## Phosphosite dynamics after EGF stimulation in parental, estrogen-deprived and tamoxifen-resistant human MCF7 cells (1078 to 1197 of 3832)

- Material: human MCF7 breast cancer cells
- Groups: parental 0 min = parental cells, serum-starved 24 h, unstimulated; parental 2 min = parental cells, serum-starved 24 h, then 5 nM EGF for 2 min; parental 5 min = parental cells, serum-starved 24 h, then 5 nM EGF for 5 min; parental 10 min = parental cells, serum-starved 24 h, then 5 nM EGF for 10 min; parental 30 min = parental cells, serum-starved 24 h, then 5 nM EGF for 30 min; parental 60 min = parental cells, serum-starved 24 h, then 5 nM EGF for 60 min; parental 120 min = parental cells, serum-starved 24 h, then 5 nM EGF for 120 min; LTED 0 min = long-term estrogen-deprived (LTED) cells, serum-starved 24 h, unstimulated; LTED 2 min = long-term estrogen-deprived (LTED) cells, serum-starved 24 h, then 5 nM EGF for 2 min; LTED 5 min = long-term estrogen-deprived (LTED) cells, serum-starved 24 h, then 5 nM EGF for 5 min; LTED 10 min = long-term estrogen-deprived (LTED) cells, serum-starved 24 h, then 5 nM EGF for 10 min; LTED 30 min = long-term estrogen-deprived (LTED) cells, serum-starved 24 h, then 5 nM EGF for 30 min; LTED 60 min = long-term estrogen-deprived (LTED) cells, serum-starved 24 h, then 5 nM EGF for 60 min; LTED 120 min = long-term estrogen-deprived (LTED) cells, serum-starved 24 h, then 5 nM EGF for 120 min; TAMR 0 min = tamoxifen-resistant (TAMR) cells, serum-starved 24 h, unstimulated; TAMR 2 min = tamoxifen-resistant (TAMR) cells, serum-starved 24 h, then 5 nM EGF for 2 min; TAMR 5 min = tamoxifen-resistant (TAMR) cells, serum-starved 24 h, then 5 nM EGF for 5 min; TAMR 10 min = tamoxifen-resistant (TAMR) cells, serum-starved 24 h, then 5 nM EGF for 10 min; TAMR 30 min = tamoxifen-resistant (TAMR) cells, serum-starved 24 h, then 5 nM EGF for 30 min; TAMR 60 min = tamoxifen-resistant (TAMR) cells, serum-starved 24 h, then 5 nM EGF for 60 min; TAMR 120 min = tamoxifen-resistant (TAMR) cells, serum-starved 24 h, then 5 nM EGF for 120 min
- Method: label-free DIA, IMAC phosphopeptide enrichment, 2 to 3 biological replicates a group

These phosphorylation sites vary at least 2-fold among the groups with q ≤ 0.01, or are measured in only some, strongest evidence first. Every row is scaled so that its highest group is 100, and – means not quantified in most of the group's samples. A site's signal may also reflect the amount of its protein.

Gene,Residue,Protein id,parental 0 min,parental 2 min,parental 5 min,parental 10 min,parental 30 min,parental 60 min,parental 120 min,LTED 0 min,LTED 2 min,LTED 5 min,LTED 10 min,LTED 30 min,LTED 60 min,LTED 120 min,TAMR 0 min,TAMR 2 min,TAMR 5 min,TAMR 10 min,TAMR 30 min,TAMR 60 min,TAMR 120 min
N4BP2,S751,Q86UW6,69,60,56,56,63,56,64,100,94,88,87,–,89,98,–,22,27,–,–,–,18
CEP131,S47,Q9UPN4,7,–,8,–,–,–,–,7,–,13,11,7,8,–,56,100,73,76,48,37,31
MYB,S532,P10242,51,69,100,100,80,–,53,47,48,–,57,47,47,44,–,–,10,–,–,–,–
FERMT2,S666,Q96AC1,–,10,24,21,25,18,18,100,87,96,92,74,89,95,–,–,–,–,–,–,–
PSEN2,S25,P49810,99,100,98,93,85,74,–,12,–,–,7,–,13,–,–,–,–,21,–,–,19
TRIM28,S473,Q13263,14,13,12,21,23,15,15,13,13,19,29,65,39,25,38,52,49,62,100,76,67
SSB,S94,P05455,6,–,–,–,12,–,9,7,–,–,4,8,–,11,25,45,100,33,42,54,53
TFAP2C,S434,Q92754,88,98,90,99,100,93,85,38,34,35,33,39,38,35,22,21,26,22,26,25,22
CARMIL1,T1228,Q5VZK9,52,45,39,28,36,47,48,91,74,78,51,65,83,100,19,16,12,10,12,17,13
SPAG9,S203,O60271,7,12,23,15,11,8,6,36,47,100,90,79,66,50,24,49,84,56,41,26,18
FLNB,S2465,O75369,74,83,77,78,100,69,74,44,46,40,52,43,46,53,18,19,23,30,24,–,26
C2CD4C,S178,Q8TF44,44,47,44,43,62,78,66,85,78,82,84,100,88,89,33,13,11,12,19,23,27
EPB41L1,S784,Q9H4G0,95,96,96,93,100,83,94,49,56,57,54,56,53,53,15,15,19,22,21,14,12
TNKS1BP1,T131,Q9C0C2,7,11,33,76,23,11,15,3,6,38,25,21,26,–,4,15,79,100,55,17,29
CHEK1,S296,O14757,47,43,43,48,46,63,59,77,69,66,98,100,100,90,28,22,19,23,25,24,28
LUC7L2,S18,Q9Y383,17,27,36,37,15,13,15,25,52,56,49,18,18,38,48,30,41,100,23,13,19
RSF1,S1282,Q96T23,97,100,77,41,47,73,82,55,50,27,17,15,20,32,75,33,14,19,17,28,44
SLC25A46,T44,Q96AG3,4,9,12,25,15,–,6,16,–,13,25,21,12,–,–,–,–,100,–,82,64
PRKRA,S18,O75569,12,14,13,16,16,13,11,14,15,15,13,12,14,15,25,82,100,30,37,31,21
RHBDF2,S239,Q6PJF5,7,18,100,42,14,13,9,4,8,14,23,10,14,–,–,20,45,15,7,–,–
RTKN,S106,Q9BST9,60,53,90,82,88,56,66,14,15,28,36,24,27,19,33,81,88,100,82,96,55
PABIR2,S50,Q7Z309,30,33,30,31,38,37,35,67,68,70,76,71,71,77,94,98,83,99,96,100,91
HTATSF1,S387,O43719,9,6,21,10,11,11,13,18,18,32,27,18,24,20,41,67,100,50,42,21,29
FBRSL1,S790,Q9HCM7,100,84,73,65,76,79,90,87,91,79,75,69,86,76,16,8,25,6,18,18,23
TFAP4,S139,Q01664,84,80,87,85,97,87,100,79,84,75,83,86,94,94,25,22,28,26,34,27,34
NCOR2,S1539,Q9Y618,95,100,60,84,82,90,71,34,17,19,24,17,28,23,36,18,30,18,16,14,21
CBL,S669,P22681,11,14,15,14,–,10,11,17,–,9,21,16,–,–,70,78,100,75,78,75,47
DSP,S176,P15924,72,96,100,89,100,90,94,67,77,67,67,70,65,67,29,26,31,31,32,29,35
MSX2,S123,P35548,82,79,69,100,91,90,75,49,47,43,42,50,60,48,22,–,16,14,32,26,35
MAP4,S358 and/or S384,P27816,81,63,62,60,77,86,76,100,87,84,65,71,87,79,35,35,30,23,26,19,20
MREG,S213,Q8N565,64,100,97,83,87,74,82,56,73,85,71,96,84,87,20,35,37,30,30,24,20
PHACTR4,S590,Q8IZ21,22,20,17,21,19,19,17,25,55,55,27,38,33,23,49,88,100,42,47,47,47
E2F8,S71,A0AVK6,57,53,49,53,55,61,59,98,95,77,81,80,100,87,25,18,21,23,20,25,23
BCAR3,S370,O75815,68,52,50,58,42,57,60,–,–,–,13,–,12,7,99,69,92,80,84,75,100
ABCF1,S166,Q8NE71,9,7,7,7,5,7,5,7,7,6,3,3,5,4,14,60,100,8,7,4,4
SIPA1L3,S401,O60292,59,65,55,–,61,60,61,98,91,78,–,88,100,98,32,26,18,25,33,36,38
PGRMC1,S57,O00264,35,34,34,35,39,37,32,85,87,82,80,72,78,91,86,86,81,100,86,93,96
AHNAK,S4516,Q09666,47,100,69,36,–,72,78,39,44,38,61,57,22,50,13,–,–,4,–,–,–
LEO1,T629,Q8WVC0,14,22,23,23,21,27,26,72,81,99,86,92,69,100,25,30,26,31,25,39,34
DMXL1,S1896,Q9Y485,18,–,13,22,12,15,–,–,–,–,–,–,14,–,73,73,80,100,80,64,57
ZNF22,S49,P17026,–,–,–,31,17,–,–,6,7,13,32,100,40,12,26,35,30,53,78,34,19
HTT,S2382,P42858,34,33,–,24,37,31,31,100,100,100,99,99,93,99,51,49,54,44,46,51,54
HEATR6,S643,Q6AI08,100,85,78,87,75,85,77,30,32,33,23,27,33,25,12,7,13,10,12,10,18
FOXN3,S391,O00409,53,46,62,44,60,58,50,84,100,91,79,69,71,64,–,8,47,–,27,13,20
KANK2,S540,Q63ZY3,8,19,70,49,16,16,14,7,19,83,100,45,36,24,–,15,51,47,10,17,11
UBAP1,S146,Q9NZ09,16,12,58,78,41,20,16,5,17,36,58,51,46,21,7,27,100,82,72,45,16
IRS1,S3,P35568,68,91,86,89,94,100,90,12,12,13,15,15,16,17,22,16,25,27,30,31,24
MON1B,S59,Q7L1V2,28,39,34,32,37,46,33,98,92,92,89,100,86,77,21,18,17,14,13,19,15
SPTBN1,S2138,Q01082,94,91,100,78,73,90,84,74,70,63,58,65,64,57,21,13,26,17,13,20,18
AHNAK,S5841,Q09666,88,99,92,96,100,99,90,76,66,65,60,66,63,76,26,17,21,19,18,21,18
ARHGAP35,S1150,Q9NRY4,25,28,45,28,27,30,31,50,57,100,93,64,53,53,35,62,75,74,43,41,39
SPTBN1,S2102,Q01082,97,99,91,91,100,98,94,84,83,72,74,75,75,82,43,39,39,35,36,39,40
OSBPL11,S181,Q9BXB4,94,100,87,71,95,91,86,55,56,54,50,47,50,51,31,10,12,21,22,27,29
HECTD1,T1760,Q9ULT8,19,19,21,19,22,20,17,82,81,97,89,89,89,100,25,27,38,27,33,28,38
PCYT1A,S331,P49585,44,39,37,36,39,50,44,–,37,–,30,30,35,33,100,60,59,76,78,98,92
RNF8,S157,O76064,32,23,42,70,28,26,28,41,30,81,100,56,36,27,15,39,65,51,41,19,15
SKA3,S248,Q8IX90,22,65,65,18,100,20,19,70,20,47,12,16,90,13,6,6,4,4,5,4,6
STEAP3,S17,Q658P3,18,12,13,10,19,16,19,19,18,6,3,13,14,14,100,82,75,63,76,88,90
TBC1D16,S383,Q8TBP0,–,–,16,32,90,63,11,5,7,55,87,34,89,18,–,9,63,75,100,89,11
PIEZO1,S1820,Q92508,82,47,66,74,66,77,93,17,17,17,15,17,16,14,68,100,70,74,74,74,85
SYMPK,S494,Q92797,84,59,80,100,49,51,41,6,19,59,67,28,18,5,15,92,69,91,47,23,15
AHNAK,S5077,Q09666,99,57,100,96,47,52,84,27,38,35,44,36,34,24,–,–,12,9,–,–,–
UNC45A,S4,Q9H3U1,42,38,39,40,44,49,52,63,100,71,63,66,56,74,17,–,9,–,–,–,8
ATG4C,S451,Q96DT6,–,–,27,–,25,23,–,70,62,90,76,85,79,63,59,73,100,79,74,66,61
ABL2,S620,P42684,85,81,63,81,89,100,88,32,38,29,34,38,50,39,72,11,11,29,41,68,58
MXRA7,S144,P84157,100,92,87,90,85,100,95,21,23,24,19,18,23,20,–,17,17,14,14,12,17
TOP2B,S1550,Q02880,5,7,8,9,13,12,14,23,17,19,22,100,27,27,29,30,18,19,32,34,32
EGLN1,S125,Q9GZT9,55,88,77,54,63,63,48,76,100,82,73,74,74,77,20,10,20,20,24,20,24
SKP1,T131,P63208,100,67,83,83,87,82,90,33,33,33,30,25,26,27,80,51,54,61,50,53,69
SHROOM2,S1039,Q13796,38,52,68,65,61,49,41,58,100,83,88,89,78,78,19,19,21,28,22,21,20
PHLDB1,S518,Q86UU1,73,84,75,86,94,100,98,29,29,7,26,33,–,33,–,8,–,–,–,–,6
GIGYF2,S160,Q6Y7W6,20,18,33,41,16,18,17,32,6,29,28,41,15,5,67,94,79,100,77,51,74
TNS3,S1154,Q68CZ2,–,–,–,11,–,–,–,17,18,23,29,26,24,12,40,47,96,100,82,66,51
NHERF1,S2,O14745,100,89,71,78,81,78,72,22,20,23,21,17,21,28,54,37,44,48,46,54,48
PDCD4,S78,Q53EL6,83,95,100,93,76,80,65,22,21,21,–,19,15,–,35,43,46,55,40,32,36
SVIL,S245,O95425,33,32,33,37,38,37,39,77,75,84,88,95,87,100,73,52,63,82,78,84,77
GTF2I,S210,P78347,17,26,46,28,18,21,18,11,15,29,31,14,14,11,24,44,100,84,41,29,22
RPS6KA3,S227,P51812,48,33,100,67,77,91,61,3,32,30,39,32,43,36,28,32,48,46,50,36,40
CRYBG1,S1326,Q9Y4K1,–,–,–,13,–,–,–,–,–,42,100,74,41,–,–,–,–,–,6,–,–
PROSER2,S312,Q86WR7,13,8,19,12,18,17,12,65,89,70,63,69,95,88,80,58,100,76,98,67,86
TGFB1I1,T33,O43294,13,8,10,6,4,3,–,94,100,95,49,83,73,85,–,–,–,–,–,–,–
PHF3,S1898,Q92576,14,13,12,31,27,13,16,11,9,21,32,40,35,17,32,52,53,66,91,100,68
PANK2,S189,Q9BZ23,17,31,57,57,28,28,18,42,69,88,100,82,69,55,24,38,69,54,54,43,31
GRB7,S411,Q14451,10,15,22,19,24,17,17,49,63,65,61,69,68,47,47,81,100,92,95,65,61
BRIP1,S197,Q9BX63,17,18,43,75,36,23,18,21,29,76,100,70,45,23,–,26,46,55,35,19,8
HSPBP1,S351,Q9NZL4,21,29,29,25,33,27,29,22,22,24,32,30,35,29,78,61,54,99,89,100,95
SH2B2,S310,O14492,71,91,76,75,100,80,81,56,54,48,47,64,70,59,18,28,16,19,16,20,23
AHNAK,S570,Q09666,26,37,69,48,30,36,22,51,90,100,64,81,73,55,32,21,29,29,32,25,19
TBC1D14,S295,Q9P2M4,56,52,40,49,40,50,51,93,92,89,79,89,85,100,23,27,17,18,18,21,17
MAP3K11,S507,Q16584,72,86,65,83,91,100,85,76,70,53,58,66,61,77,21,14,–,13,24,33,38
SLBP,T62,Q14493,34,36,32,34,36,45,46,96,82,78,69,79,87,100,49,30,18,33,26,37,41
EPPK1,S2508 and/or S3044 and/or S3575,P58107,33,31,28,27,30,21,26,57,58,52,56,70,52,58,92,82,82,84,85,100,92
CHD4,S319,Q14839,96,100,69,39,42,64,59,54,47,33,–,15,–,–,–,26,–,–,–,22,32
MRTFA,S6,Q969V6,–,27,70,43,–,–,–,–,52,91,72,35,6,–,–,99,100,98,48,35,13
NUP42,S106,O15504,–,–,–,–,–,–,–,85,35,59,73,100,86,73,5,6,–,6,9,–,8
ROBO1,S1055,Q9Y6N7,72,84,85,96,100,80,90,25,23,26,38,36,33,37,50,16,12,29,37,44,42
N4BP3,S221,O15049,100,85,78,76,74,95,89,41,33,32,34,27,26,25,12,18,–,–,–,–,–
AHNAK,S5577,Q09666,100,66,49,47,59,87,75,50,60,45,49,54,55,69,20,7,–,–,15,18,–
DCLK1,S330,O15075,15,14,8,13,16,15,–,64,84,72,85,63,82,100,–,–,–,–,–,–,–
SCFD1,S303,Q8WVM8,20,26,25,23,20,26,23,89,100,88,82,87,75,72,21,24,26,25,25,25,27
THRAP3,S377,Q9Y2W1,–,13,10,13,18,18,10,11,12,12,20,30,34,26,16,63,100,22,58,58,29
ZNF609,S413,O15014,20,12,38,54,49,21,24,11,13,47,53,47,38,14,37,73,100,85,95,71,47
TTC14,S629,Q96N46,27,24,44,68,39,25,34,21,–,62,71,44,36,24,35,72,100,93,80,49,36
POF1B,S123,Q8WVV4,–,18,100,75,38,17,19,–,–,5,–,7,6,5,–,–,–,–,6,–,–
IRS1,S892,P35568,85,72,77,100,96,77,82,20,29,29,17,27,16,24,40,38,34,48,27,33,30
CAPN15,S296,O75808,16,33,32,21,14,19,23,34,60,76,42,46,47,31,45,69,100,66,47,43,38
FAM83G,S650,A6ND36,37,24,21,24,24,30,27,41,39,38,33,36,34,38,80,100,93,76,84,80,59
PNPO,S241,Q9NVS9,5,8,17,23,7,7,24,47,14,10,51,74,91,100,16,10,23,21,65,72,96
BBX,S183,Q8WY36,74,66,76,97,100,98,88,68,71,82,67,83,78,78,18,20,48,22,24,29,17
ZNF711,S459,Q9Y462,35,75,30,74,100,80,90,33,20,45,21,41,35,20,–,5,–,–,–,7,–
SPRED1,S238,Q7Z699,35,27,31,28,30,33,31,82,100,89,95,84,95,76,31,24,26,20,22,21,19
CAMKK1,S458,Q8N5S9,100,100,86,55,79,93,89,15,14,11,18,13,13,19,74,60,64,79,73,63,62
C2CD2L,S464,O14523,24,34,20,23,32,35,33,92,91,100,89,76,74,96,44,16,41,13,20,26,27
UNC45A,T8,Q9H3U1,77,77,72,77,87,64,86,90,58,89,100,87,85,84,12,14,–,–,11,13,15
PARD3,S728,Q8TEW0,84,95,72,81,76,98,90,91,83,52,44,50,64,100,30,15,24,23,26,17,27
HNRNPF,S23,P52597,43,15,14,32,38,14,9,–,4,4,8,–,10,8,50,58,67,94,81,100,86
SLC4A8,S246,Q2Y0W8,3,4,2,4,–,3,3,–,–,–,–,–,–,–,–,100,–,–,–,–,–
NOPCHAP1,S178,Q8N5I9,88,80,75,76,69,93,100,37,43,35,35,37,42,43,35,20,19,27,17,27,25
CDK17,S146,Q00537,21,31,30,19,21,24,23,57,69,63,65,47,62,59,81,82,100,77,87,86,61
STAG2,S1061,Q8N3U4,5,19,21,9,15,14,2,22,28,18,7,27,36,31,91,47,44,81,78,100,96